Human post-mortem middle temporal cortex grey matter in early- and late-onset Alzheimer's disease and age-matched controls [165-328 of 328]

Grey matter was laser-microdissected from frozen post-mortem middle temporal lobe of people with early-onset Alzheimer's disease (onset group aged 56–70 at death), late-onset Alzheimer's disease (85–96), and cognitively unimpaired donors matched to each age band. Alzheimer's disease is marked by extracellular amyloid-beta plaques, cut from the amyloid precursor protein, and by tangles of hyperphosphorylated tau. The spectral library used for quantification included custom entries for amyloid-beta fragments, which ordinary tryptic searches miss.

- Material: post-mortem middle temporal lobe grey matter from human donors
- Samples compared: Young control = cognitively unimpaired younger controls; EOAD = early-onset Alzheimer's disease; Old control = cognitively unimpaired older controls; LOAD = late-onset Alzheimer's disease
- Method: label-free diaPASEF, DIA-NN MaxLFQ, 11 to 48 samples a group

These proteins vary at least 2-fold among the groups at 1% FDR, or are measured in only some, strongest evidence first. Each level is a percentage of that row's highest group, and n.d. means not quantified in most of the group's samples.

- FUBP1 Far upstream element-binding protein 1  Young control = 48, EOAD = 100, Old control = 43, LOAD = 69
- PDLIM3 PDZ and LIM domain protein 3  Young control = 46, EOAD = 100, Old control = 54, LOAD = 87
- ECHDC1 Ethylmalonyl-CoA decarboxylase  Young control = 46, EOAD = 100, Old control = 50, LOAD = 75
- NUDT3 Diphosphoinositol polyphosphate phosphohydrolase 1  Young control = 40, EOAD = 100, Old control = 55, LOAD = 67
- CA1 Carbonic anhydrase 1  Young control = 41, EOAD = 100, Old control = 28, LOAD = 53
- PCSK1 Neuroendocrine convertase 1  Young control = 79, EOAD = 48, Old control = 100, LOAD = 61
- DUT Deoxyuridine 5'-triphosphate nucleotidohydrolase, mitochondrial  Young control = 39, EOAD = 100, Old control = 33, LOAD = 50
- CA8 Carbonic anhydrase-related protein  Young control = 51, EOAD = 100, Old control = 49, LOAD = 89
- INTS3 Integrator complex subunit 3  Young control = 35, EOAD = 97, Old control = 28, LOAD = 100
- PPAT Amidophosphoribosyltransferase  Young control = 40, EOAD = 100, Old control = 68, LOAD = 87
- NADK2 NAD kinase 2, mitochondrial  Young control = 36, EOAD = 100, Old control = 59, LOAD = 82
- PGAM4 Probable phosphoglycerate mutase 4  Young control = 38, EOAD = 100, Old control = 33, LOAD = 87
- AKR1A1 Aldo-keto reductase family 1 member A1  Young control = 56, EOAD = 100, Old control = 38, LOAD = 78
- ABHD14B Putative protein-lysine deacylase ABHD14B  Young control = 62, EOAD = 100, Old control = 45, LOAD = 82
- ASPA Aspartoacylase  Young control = 44, EOAD = 100, Old control = 44, LOAD = 60
- CPQ Carboxypeptidase Q  Young control = 45, EOAD = 100, Old control = 47, LOAD = 66
- ALDH1A1 Aldehyde dehydrogenase 1A1  Young control = 52, EOAD = 100, Old control = 41, LOAD = 67
- CZIB CXXC motif containing zinc binding protein  Young control = 40, EOAD = 100, Old control = 30, LOAD = 65
- SEPHS1 Selenide, water dikinase 1  Young control = 46, EOAD = 100, Old control = 69, LOAD = 80
- CBR1 Carbonyl reductase [NADPH] 1  Young control = 51, EOAD = 100, Old control = 32, LOAD = 69
- BLVRA Biliverdin reductase A  Young control = 40, EOAD = 100, Old control = 44, LOAD = 62
- GATM Glycine amidinotransferase, mitochondrial  Young control = 44, EOAD = 100, Old control = 56, LOAD = 79
- DDT D-dopachrome decarboxylase  Young control = 42, EOAD = 100, Old control = 37, LOAD = 63
- CRK Adapter molecule crk  Young control = 45, EOAD = 100, Old control = 51, LOAD = 72
- HSD17B10 3-hydroxyacyl-CoA dehydrogenase type-2  Young control = 39, EOAD = 100, Old control = 51, LOAD = 84
- HEBP1 Heme-binding protein 1  Young control = 55, EOAD = 100, Old control = 48, LOAD = 55
- NT5C 5'(3')-deoxyribonucleotidase, cytosolic type  Young control = 45, EOAD = 100, Old control = 54, LOAD = 70
- HP Haptoglobin  Young control = 32, EOAD = 100, Old control = 27, LOAD = 55
- NUDT16 U8 snoRNA-decapping enzyme  Young control = 49, EOAD = 100, Old control = 55, LOAD = 70
- SGSH N-sulphoglucosamine sulphohydrolase  Young control = 45, EOAD = 100, Old control = 59, LOAD = 83
- PLSCR4 Phospholipid scramblase 4  Young control = 45, EOAD = 100, Old control = 52, LOAD = 76
- PRDX5 Peroxiredoxin-5, mitochondrial  Young control = 43, EOAD = 100, Old control = 40, LOAD = 72
- SERPINB6 Isoform of P35237, Serpin family B member 6  Young control = 46, EOAD = 100, Old control = 55, LOAD = 73
- FTH1 Ferritin heavy chain  Young control = 54, EOAD = 100, Old control = 49, LOAD = 67
- NQO2 Ribosyldihydronicotinamide dehydrogenase [quinone]  Young control = 44, EOAD = 100, Old control = 48, LOAD = 60
- RBMX RNA-binding motif protein, X chromosome  Young control = 42, EOAD = 100, Old control = 68, LOAD = 92
- TYMP Thymidine phosphorylase  Young control = n.d., EOAD = 100, Old control = 40, LOAD = 77
- BCAS1 Breast carcinoma-amplified sequence 1  Young control = 59, EOAD = 100, Old control = 36, LOAD = 57
- DPYSL3 Dihydropyrimidinase-related protein 3  Young control = 47, EOAD = 100, Old control = 64, LOAD = 82
- FABP7 Fatty acid-binding protein, brain  Young control = 43, EOAD = 100, Old control = 44, LOAD = 73
- CRPPA D-ribitol-5-phosphate cytidylyltransferase  Young control = 39, EOAD = 100, Old control = 62, LOAD = 77
- GAA Lysosomal alpha-glucosidase  Young control = 46, EOAD = 100, Old control = 56, LOAD = 73
- L3HYPDH Trans-3-hydroxy-L-proline dehydratase  Young control = 41, EOAD = 100, Old control = 39, LOAD = 65
- C4B Complement C4-B  Young control = 51, EOAD = 100, Old control = 44, LOAD = 93
- UROD Uroporphyrinogen decarboxylase  Young control = 45, EOAD = 100, Old control = 55, LOAD = 85
- PLCXD3 PI-PLC X domain-containing protein 3  Young control = 45, EOAD = 100, Old control = 57, LOAD = 73
- ARHGDIA Rho GDP-dissociation inhibitor 1  Young control = 48, EOAD = 100, Old control = 25, LOAD = 52
- PTGR2 Prostaglandin reductase 2  Young control = 48, EOAD = 100, Old control = 54, LOAD = 69
- GMDS GDP-mannose 4,6 dehydratase  Young control = 32, EOAD = 100, Old control = 57, LOAD = 86
- CTH Cystathionine gamma-lyase  Young control = n.d., EOAD = 100, Old control = n.d., LOAD = 42
- SCRN3 Secernin-3  Young control = 45, EOAD = 100, Old control = 49, LOAD = 61
- SERPINC1 Antithrombin-III  Young control = 58, EOAD = 100, Old control = 43, LOAD = 76
- PCYT2 Ethanolamine-phosphate cytidylyltransferase  Young control = 43, EOAD = 100, Old control = 44, LOAD = 82
- PPIB Peptidyl-prolyl cis-trans isomerase B  Young control = 50, EOAD = 100, Old control = 34, LOAD = 62
- APRT Adenine phosphoribosyltransferase  Young control = 45, EOAD = 100, Old control = 40, LOAD = 54
- NHERF1 Na(+)/H(+) exchange regulatory cofactor NHE-RF1  Young control = 48, EOAD = 100, Old control = 71, LOAD = 98
- MLIP Muscular LMNA-interacting protein  Young control = 100, EOAD = 41, Old control = 82, LOAD = 45
- S100A6 Protein S100-A6  Young control = 39, EOAD = 100, Old control = 40, LOAD = 69
- ALDH7A1 Alpha-aminoadipic semialdehyde dehydrogenase  Young control = 47, EOAD = 100, Old control = 49, LOAD = 82
- PDXP Chronophin  Young control = 43, EOAD = 100, Old control = 54, LOAD = 76
- SERPINB1 Leukocyte elastase inhibitor  Young control = 51, EOAD = 100, Old control = 50, LOAD = 69
- ECHS1 Enoyl-CoA hydratase, mitochondrial  Young control = 36, EOAD = 100, Old control = 47, LOAD = 71
- PSPH Phosphoserine phosphatase  Young control = n.d., EOAD = 100, Old control = n.d., LOAD = 44
- FKBP1A Peptidyl-prolyl cis-trans isomerase FKBP1A  Young control = 39, EOAD = 100, Old control = 34, LOAD = 68
- DTD1 D-aminoacyl-tRNA deacylase 1  Young control = 40, EOAD = 100, Old control = 46, LOAD = 73
- ITGB4 Integrin beta-4  Young control = 50, EOAD = 100, Old control = 61, LOAD = 86
- DPYSL2 Isoform of Q16555, Dihydropyrimidinase like 2  Young control = 48, EOAD = 100, Old control = 62, LOAD = 87
- NME2 Nucleoside diphosphate kinase B  Young control = 45, EOAD = 100, Old control = 52, LOAD = 61
- GSTO1 Glutathione S-transferase omega-1  Young control = 56, EOAD = 100, Old control = 47, LOAD = 66
- PEPD Xaa-Pro dipeptidase  Young control = 55, EOAD = 100, Old control = 50, LOAD = 71
- MDP1 Magnesium-dependent phosphatase 1  Young control = 42, EOAD = 100, Old control = 36, LOAD = 69
- CAPS Calcyphosin  Young control = 41, EOAD = 82, Old control = 45, LOAD = 100
- ACBD7 Acyl-CoA-binding domain-containing protein 7  Young control = 48, EOAD = 100, Old control = 53, LOAD = 72
- KHSRP Far upstream element-binding protein 2  Young control = 49, EOAD = 100, Old control = 53, LOAD = 70
- ALAD Delta-aminolevulinic acid dehydratase  Young control = 47, EOAD = 100, Old control = 56, LOAD = 88
- ADSS2 Adenylosuccinate synthetase isozyme 2  Young control = 50, EOAD = 100, Old control = 47, LOAD = 71
- ENTPD2 Ectonucleoside triphosphate diphosphohydrolase 2  Young control = 44, EOAD = 100, Old control = 44, LOAD = 85
- SDSL Serine dehydratase-like  Young control = 60, EOAD = 100, Old control = 46, LOAD = 81
- DECR1 2,4-dienoyl-CoA reductase [(3E)-enoyl-CoA-producing], mitochondrial  Young control = 48, EOAD = 100, Old control = 52, LOAD = 67
- SRM Spermidine synthase  Young control = 43, EOAD = 100, Old control = 47, LOAD = 61
- HEXB Beta-hexosaminidase subunit beta  Young control = 46, EOAD = 100, Old control = 56, LOAD = 72
- PEF1 Peflin  Young control = 33, EOAD = 100, Old control = 46, LOAD = 54
- ANXA3 Annexin A3  Young control = 48, EOAD = 100, Old control = 52, LOAD = 62
- TXNL1 Thioredoxin-like protein 1  Young control = 46, EOAD = 100, Old control = 66, LOAD = 79
- PKM Pyruvate kinase PKM  Young control = 48, EOAD = 100, Old control = 64, LOAD = 85
- HINT2 Adenosine 5'-monophosphoramidase HINT2  Young control = 39, EOAD = 100, Old control = 42, LOAD = 65
- EFHD2 EF-hand domain-containing protein D2  Young control = 43, EOAD = 100, Old control = 58, LOAD = 69
- CYB5R2 NADH-cytochrome b5 reductase 2  Young control = 58, EOAD = 100, Old control = 42, LOAD = 53
- TXN Thioredoxin  Young control = 45, EOAD = 100, Old control = 56, LOAD = 58
- TXNDC17 Thioredoxin domain-containing protein 17  Young control = 60, EOAD = 100, Old control = 50, LOAD = 58
- MVD Diphosphomevalonate decarboxylase  Young control = 64, EOAD = 100, Old control = 43, LOAD = 70
- ALDH6A1 Methylmalonate-semialdehyde/malonate-semialdehyde dehydrogenase [acylating], mitochondrial  Young control = 66, EOAD = 100, Old control = 48, LOAD = 71
- SH3BGRL2 SH3 domain-binding glutamic acid-rich-like protein 2  Young control = 40, EOAD = 100, Old control = 63, LOAD = 62
- CHORDC1 Cysteine and histidine-rich domain-containing protein 1  Young control = 55, EOAD = 100, Old control = 49, LOAD = 65
- CLIC4 Chloride intracellular channel protein 4  Young control = 67, EOAD = 100, Old control = 47, LOAD = 79
- PGP Glycerol-3-phosphate phosphatase  Young control = 47, EOAD = 100, Old control = 51, LOAD = 61
- ACP1 Low molecular weight phosphotyrosine protein phosphatase  Young control = 49, EOAD = 100, Old control = 53, LOAD = 75
- PGAM1 Phosphoglycerate mutase 1  Young control = 52, EOAD = 100, Old control = 43, LOAD = 75
- ITGA3 Integrin alpha-3  Young control = 68, EOAD = 100, Old control = 48, LOAD = 92
- TGFBI Transforming growth factor-beta-induced protein ig-h3  Young control = 61, EOAD = 100, Old control = 46, LOAD = 75
- IGKC Immunoglobulin kappa constant  Young control = 59, EOAD = 100, Old control = 49, LOAD = 91
- PHYKPL 5-phosphohydroxy-L-lysine phospho-lyase  Young control = n.d., EOAD = 100, Old control = 47, LOAD = 80
- ARHGEF10 Rho guanine nucleotide exchange factor 10  Young control = 44, EOAD = 93, Old control = 45, LOAD = 100
- MPST 3-mercaptopyruvate sulfurtransferase  Young control = 48, EOAD = 100, Old control = 40, LOAD = 56
- TPMT Thiopurine S-methyltransferase  Young control = 42, EOAD = 100, Old control = 50, LOAD = 75
- CARHSP1 Calcium-regulated heat-stable protein 1  Young control = 46, EOAD = 100, Old control = 59, LOAD = 67
- USP54 Ubiquitin carboxyl-terminal hydrolase 54  Young control = 54, EOAD = 100, Old control = 46, LOAD = 82
- COX6B1 Cytochrome c oxidase subunit 6B1  Young control = 43, EOAD = 100, Old control = 65, LOAD = 86
- NAA50 N-alpha-acetyltransferase 50  Young control = 61, EOAD = 100, Old control = 48, LOAD = 72
- RBP1 Isoform of P09455, Retinol binding protein 1  Young control = 64, EOAD = 100, Old control = 47, LOAD = 63
- TPI1 Triosephosphate isomerase  Young control = 47, EOAD = 100, Old control = 55, LOAD = 60
- OLA1 Obg-like ATPase 1  Young control = 52, EOAD = 100, Old control = 44, LOAD = 71
- OLFM2 Noelin-2  Young control = 100, EOAD = 45, Old control = 62, LOAD = 48
- GATD1 Glutamine amidotransferase-like class 1 domain-containing protein 1  Young control = 48, EOAD = 100, Old control = 49, LOAD = 73
- MVP Major vault protein  Young control = 100, EOAD = 59, Old control = 37, LOAD = 42
- PPP1R7 Protein phosphatase 1 regulatory subunit 7  Young control = 48, EOAD = 100, Old control = 80, LOAD = 86
- CACNG3 Voltage-dependent calcium channel gamma-3 subunit  Young control = 100, EOAD = 49, Old control = 89, LOAD = 57
- C1QA Complement C1q subcomponent subunit A  Young control = 100, EOAD = 68, Old control = 44, LOAD = 68
- ARHGDIB Rho GDP-dissociation inhibitor 2  Young control = 38, EOAD = 100, Old control = 32, LOAD = 58
- ETFB Electron transfer flavoprotein subunit beta  Young control = 48, EOAD = 100, Old control = 64, LOAD = 68
- ACOT13 Acyl-coenzyme A thioesterase 13  Young control = 46, EOAD = 100, Old control = 45, LOAD = 58
- PLEKHB1 Pleckstrin homology domain-containing family B member 1  Young control = 100, EOAD = 76, Old control = 47, LOAD = 48
- ACY1 Aminoacylase-1  Young control = n.d., EOAD = 100, Old control = 39, LOAD = 43
- IFIT2 Interferon-induced protein with tetratricopeptide repeats 2  Young control = 42, EOAD = 100, Old control = 60, LOAD = 88
- AGT Angiotensinogen  Young control = 65, EOAD = 100, Old control = 49, LOAD = 66
- IGHA1 Immunoglobulin heavy constant alpha 1  Young control = 44, EOAD = 100, Old control = 48, LOAD = 92
- GATD3B Putative glutamine amidotransferase-like class 1 domain-containing protein 3B, mitochondrial  Young control = 41, EOAD = 100, Old control = 45, LOAD = 79
- GLB1 Beta-galactosidase  Young control = 45, EOAD = 100, Old control = 77, LOAD = 86
- NIT1 Deaminated glutathione amidase  Young control = 58, EOAD = 100, Old control = 49, LOAD = 91
- GLTP Glycolipid transfer protein  Young control = 72, EOAD = 100, Old control = 48, LOAD = 62
- ERO1A ERO1-like protein alpha  Young control = 47, EOAD = 100, Old control = 70, LOAD = 78
- CTSZ Cathepsin Z  Young control = n.d., EOAD = 100, Old control = 50, LOAD = 81
- RBMXL1 RNA binding motif protein, X-linked-like-1  Young control = 44, EOAD = 93, Old control = 74, LOAD = 100
- FUCA1 Tissue alpha-L-fucosidase  Young control = 42, EOAD = 100, Old control = 57, LOAD = 69
- UBE2K Ubiquitin-conjugating enzyme E2 K  Young control = 48, EOAD = 100, Old control = 50, LOAD = 64
- RAN GTP-binding nuclear protein Ran  Young control = 49, EOAD = 100, Old control = 43, LOAD = 72
- SYNPO Synaptopodin  Young control = 100, EOAD = 46, Old control = 82, LOAD = 55
- SNCG Gamma-synuclein  Young control = 39, EOAD = 100, Old control = 70, LOAD = 65
- HDHD3 Haloacid dehalogenase-like hydrolase domain-containing protein 3  Young control = 43, EOAD = 100, Old control = 43, LOAD = 62
- TPBG Trophoblast glycoprotein  Young control = 100, EOAD = 47, Old control = 59, LOAD = 48
- FKBP2 Peptidyl-prolyl cis-trans isomerase FKBP2  Young control = 59, EOAD = 100, Old control = 44, LOAD = 72
- RBKS Ribokinase  Young control = n.d., EOAD = 100, Old control = n.d., LOAD = 48
- GDA Guanine deaminase  Young control = 49, EOAD = 100, Old control = 75, LOAD = 82
- SERPINA3 Alpha-1-antichymotrypsin  Young control = 60, EOAD = 100, Old control = 44, LOAD = 69
- FAHD1 Oxaloacetate tautomerase FAHD1, mitochondrial  Young control = 60, EOAD = 100, Old control = 46, LOAD = 40
- SERPINI1 Neuroserpin  Young control = 44, EOAD = 100, Old control = 79, LOAD = 74
- NUCKS1 Nuclear ubiquitous casein and cyclin-dependent kinase substrate 1  Young control = 49, EOAD = 100, Old control = 82, LOAD = 99
- DYNLRB1 Dynein light chain roadblock-type 1  Young control = 59, EOAD = 100, Old control = 46, LOAD = 64
- HPX Hemopexin  Young control = n.d., EOAD = 100, Old control = n.d., LOAD = 42
- LTF Lactotransferrin  Young control = 63, EOAD = 100, Old control = 49, LOAD = 83
- ERMN Ermin  Young control = 61, EOAD = 100, Old control = 41, LOAD = 59
- CTBP2 C-terminal-binding protein 2  Young control = 43, EOAD = 100, Old control = 82, LOAD = 91
- HSPE1 10 kDa heat shock protein, mitochondrial  Young control = 39, EOAD = 100, Old control = 47, LOAD = 59
- DHRS11 Dehydrogenase/reductase SDR family member 11  Young control = 47, EOAD = 100, Old control = 70, LOAD = 86
- FGG Fibrinogen gamma chain  Young control = 72, EOAD = 100, Old control = 49, LOAD = 71
- ENPP6 Glycerophosphocholine cholinephosphodiesterase ENPP6  Young control = 93, EOAD = 100, Old control = 50, LOAD = 49
- ALDOA Fructose-bisphosphate aldolase A  Young control = 50, EOAD = 100, Old control = 61, LOAD = 66
- LYPLA1 Acyl-protein thioesterase 1  Young control = 52, EOAD = 100, Old control = 46, LOAD = 50
- SNCA Alpha-synuclein  Young control = 44, EOAD = 100, Old control = 89, LOAD = 80
- OPALIN Opalin  Young control = 90, EOAD = 100, Old control = 47, LOAD = 52
- CLYBL Citramalyl-CoA lyase, mitochondrial  Young control = 54, EOAD = 100, Old control = 47, LOAD = 56
- HRG Histidine-rich glycoprotein  Young control = 65, EOAD = 100, Old control = 45, LOAD = 80
- CLDN11 Claudin-11  Young control = 100, EOAD = 78, Old control = 49, LOAD = 51
- SLC12A4 Solute carrier family 12 member 4  Young control = 50, EOAD = 88, Old control = n.d., LOAD = 100